Protein distribution across whole lysate, cytosol, crude membrane and plasma membrane fractions of human HEK293 cells

HEK293 is a human embryonic kidney cell line widely used in cell biology. Whole cells were lysed or separated into cytosol, a crude membrane fraction and a purified plasma membrane fraction, and each was analysed by label-free mass spectrometry. The comparison shows which proteins are enriched by the plasma membrane purification.

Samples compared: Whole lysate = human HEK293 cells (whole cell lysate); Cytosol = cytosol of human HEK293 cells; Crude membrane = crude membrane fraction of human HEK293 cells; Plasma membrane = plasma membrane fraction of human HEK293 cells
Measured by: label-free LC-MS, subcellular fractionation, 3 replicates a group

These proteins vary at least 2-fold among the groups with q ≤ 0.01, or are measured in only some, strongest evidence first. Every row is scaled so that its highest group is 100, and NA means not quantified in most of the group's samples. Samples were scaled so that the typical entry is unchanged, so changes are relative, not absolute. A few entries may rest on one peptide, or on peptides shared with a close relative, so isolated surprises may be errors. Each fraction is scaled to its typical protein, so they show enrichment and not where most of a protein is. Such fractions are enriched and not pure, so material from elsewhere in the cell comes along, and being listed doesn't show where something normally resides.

SLC29A1 | Whole lysate = 2, Cytosol = <1, Crude membrane = 16, Plasma membrane = 100
MYO1D | Whole lysate = 2, Cytosol = <1, Crude membrane = 14, Plasma membrane = 100
YES1 | Whole lysate = 2, Cytosol = <1, Crude membrane = 11, Plasma membrane = 100
ANXA2 | Whole lysate = 1, Cytosol = <1, Crude membrane = 6, Plasma membrane = 100
FLOT1 | Whole lysate = 5, Cytosol = 1, Crude membrane = 27, Plasma membrane = 100
SEC61A1 | Whole lysate = 17, Cytosol = <1, Crude membrane = 65, Plasma membrane = 100
SLC1A5 | Whole lysate = 6, Cytosol = <1, Crude membrane = 37, Plasma membrane = 100
CKAP4 | Whole lysate = 13, Cytosol = 2, Crude membrane = 100, Plasma membrane = 13
RMDN3 | Whole lysate = 39, Cytosol = <1, Crude membrane = 100, Plasma membrane = 65
ATP5F1D | Whole lysate = 32, Cytosol = 1, Crude membrane = 53, Plasma membrane = 100
ITGB1 | Whole lysate = 3, Cytosol = <1, Crude membrane = 19, Plasma membrane = 100
GNAS | Whole lysate = 3, Cytosol = 1, Crude membrane = 16, Plasma membrane = 100
A0A0D9SF60 Plakophilin-4 | Whole lysate = 2, Cytosol = <1, Crude membrane = 7, Plasma membrane = 100
SLC39A14 | Whole lysate = 4, Cytosol = <1, Crude membrane = 8, Plasma membrane = 100
DIP2C | Whole lysate = 3, Cytosol = 3, Crude membrane = <1, Plasma membrane = 100
SRSF3 | Whole lysate = 98, Cytosol = 85, Crude membrane = 100, Plasma membrane = <1
AKR1B1 | Whole lysate = 51, Cytosol = 100, Crude membrane = 19, Plasma membrane = <1
ATP5F1B | Whole lysate = 84, Cytosol = 4, Crude membrane = 100, Plasma membrane = 94
FARP1 | Whole lysate = 3, Cytosol = 2, Crude membrane = 14, Plasma membrane = 100
MTX2 | Whole lysate = 25, Cytosol = 1, Crude membrane = 41, Plasma membrane = 100
CD276 | Whole lysate = 3, Cytosol = 1, Crude membrane = 21, Plasma membrane = 100
ERBIN | Whole lysate = 2, Cytosol = 3, Crude membrane = 14, Plasma membrane = 100
LNPEP | Whole lysate = 4, Cytosol = 1, Crude membrane = 6, Plasma membrane = 100
LAMP1 | Whole lysate = 5, Cytosol = 2, Crude membrane = 13, Plasma membrane = 100
J3KN10 Phosphatidylinositol 4-kinase alpha | Whole lysate = 54, Cytosol = 2, Crude membrane = 78, Plasma membrane = 100
RPN2 | Whole lysate = 23, Cytosol = 4, Crude membrane = 100, Plasma membrane = 33
DSG2 | Whole lysate = 11, Cytosol = 1, Crude membrane = 56, Plasma membrane = 100
BAIAP2 | Whole lysate = 2, Cytosol = 4, Crude membrane = 85, Plasma membrane = 100
DLAT | Whole lysate = 79, Cytosol = 2, Crude membrane = 100, Plasma membrane = 72
CTNNA1 | Whole lysate = 6, Cytosol = 4, Crude membrane = 24, Plasma membrane = 100
PCYOX1 | Whole lysate = 26, Cytosol = 3, Crude membrane = 100, Plasma membrane = 41
GNB1 | Whole lysate = 3, Cytosol = 2, Crude membrane = 19, Plasma membrane = 100
ATP5F1A | Whole lysate = 80, Cytosol = 5, Crude membrane = 97, Plasma membrane = 100
HSD17B4 | Whole lysate = 12, Cytosol = 5, Crude membrane = 100, Plasma membrane = 61
SSR1 | Whole lysate = 18, Cytosol = 2, Crude membrane = 100, Plasma membrane = 28
ATP2B1 | Whole lysate = 2, Cytosol = 4, Crude membrane = 13, Plasma membrane = 100
CNP | Whole lysate = 5, Cytosol = 2, Crude membrane = 26, Plasma membrane = 100
IMMT | Whole lysate = 75, Cytosol = 4, Crude membrane = 100, Plasma membrane = 83
SACM1L | Whole lysate = 21, Cytosol = 3, Crude membrane = 100, Plasma membrane = 39
TPBG | Whole lysate = 4, Cytosol = 6, Crude membrane = 12, Plasma membrane = 100
USP9X | Whole lysate = 57, Cytosol = 100, Crude membrane = 21, Plasma membrane = 2
SLC12A9 | Whole lysate = 8, Cytosol = 4, Crude membrane = 45, Plasma membrane = 100
SFXN1 | Whole lysate = 40, Cytosol = 4, Crude membrane = 47, Plasma membrane = 100
EZR | Whole lysate = 7, Cytosol = 3, Crude membrane = 21, Plasma membrane = 100
NOMO3 | Whole lysate = 15, Cytosol = 5, Crude membrane = 100, Plasma membrane = 35
SNRPD1 | Whole lysate = 100, Cytosol = 91, Crude membrane = 47, Plasma membrane = 5
SF3B2 | Whole lysate = 96, Cytosol = 100, Crude membrane = 27, Plasma membrane = 3
FERMT2 | Whole lysate = 5, Cytosol = 5, Crude membrane = 24, Plasma membrane = 100
GALNT2 | Whole lysate = 100, Cytosol = 85, Crude membrane = 41, Plasma membrane = 6
IRS4 | Whole lysate = 11, Cytosol = 6, Crude membrane = 32, Plasma membrane = 100
H0Y7L2 Dedicator of cytokinesis protein 7 | Whole lysate = 3, Cytosol = 6, Crude membrane = 24, Plasma membrane = 100
PHB2 | Whole lysate = 62, Cytosol = 5, Crude membrane = 100, Plasma membrane = 43
RPN1 | Whole lysate = 21, Cytosol = 4, Crude membrane = 100, Plasma membrane = 56
GAA | Whole lysate = 23, Cytosol = 12, Crude membrane = 100, Plasma membrane = 3
MATR3 | Whole lysate = 100, Cytosol = 56, Crude membrane = 70, Plasma membrane = 9
SAE1 | Whole lysate = 60, Cytosol = 100, Crude membrane = 7, Plasma membrane = 16
HACD3 | Whole lysate = 28, Cytosol = 6, Crude membrane = 100, Plasma membrane = 87
CHID1 | Whole lysate = 16, Cytosol = 4, Crude membrane = 100, Plasma membrane = 40
SFPQ | Whole lysate = 100, Cytosol = 69, Crude membrane = 77, Plasma membrane = 8
NPC1 | Whole lysate = 9, Cytosol = 4, Crude membrane = 48, Plasma membrane = 100
B4DLN1 cDNA FLJ60124, highly similar to Mitochondrial dicarboxylate carrier | Whole lysate = 59, Cytosol = 5, Crude membrane = 68, Plasma membrane = 100
SEPTIN7 | Whole lysate = 19, Cytosol = 5, Crude membrane = 43, Plasma membrane = 100
PRKAA1 | Whole lysate = 6, Cytosol = 14, Crude membrane = 21, Plasma membrane = 100
SRPRA | Whole lysate = 33, Cytosol = 7, Crude membrane = 100, Plasma membrane = 56
DDX21 | Whole lysate = 100, Cytosol = 51, Crude membrane = 25, Plasma membrane = 8
RPS4X | Whole lysate = 63, Cytosol = 100, Crude membrane = 46, Plasma membrane = 9
ENO1 | Whole lysate = 63, Cytosol = 100, Crude membrane = 16, Plasma membrane = 25
UBA1 | Whole lysate = 53, Cytosol = 100, Crude membrane = 12, Plasma membrane = 35
SSB | Whole lysate = 60, Cytosol = 100, Crude membrane = 9, Plasma membrane = 17
HNRNPK | Whole lysate = 100, Cytosol = 80, Crude membrane = 65, Plasma membrane = 10
ACTN1 | Whole lysate = 14, Cytosol = 21, Crude membrane = 29, Plasma membrane = 100
HNRNPL | Whole lysate = 100, Cytosol = 55, Crude membrane = 91, Plasma membrane = 14
TLN1 | Whole lysate = 12, Cytosol = 16, Crude membrane = 19, Plasma membrane = 100
HSPA4 | Whole lysate = 50, Cytosol = 100, Crude membrane = 14, Plasma membrane = 58
HDLBP | Whole lysate = 100, Cytosol = 84, Crude membrane = 81, Plasma membrane = 15
PFAS | Whole lysate = 60, Cytosol = 100, Crude membrane = 17, Plasma membrane = 28
PARP1 | Whole lysate = 100, Cytosol = 18, Crude membrane = 68, Plasma membrane = 19
CCT4 | Whole lysate = 41, Cytosol = 66, Crude membrane = 20, Plasma membrane = 100
CCT2 | Whole lysate = 48, Cytosol = 74, Crude membrane = 25, Plasma membrane = 100

Transporters, adhesion and junction proteins such as SLC29A1, SLC1A5, ITGB1 and DSG2, and the raft protein flotillin-1, peak in the plasma membrane fraction. ER proteins like CKAP4, RPN2 and SAC1 peak instead in the crude membrane. Some mitochondrial and ER proteins, for example ATP synthase subunits and SEC61A1, are also high in the plasma membrane fraction, so it is enriched rather than pure.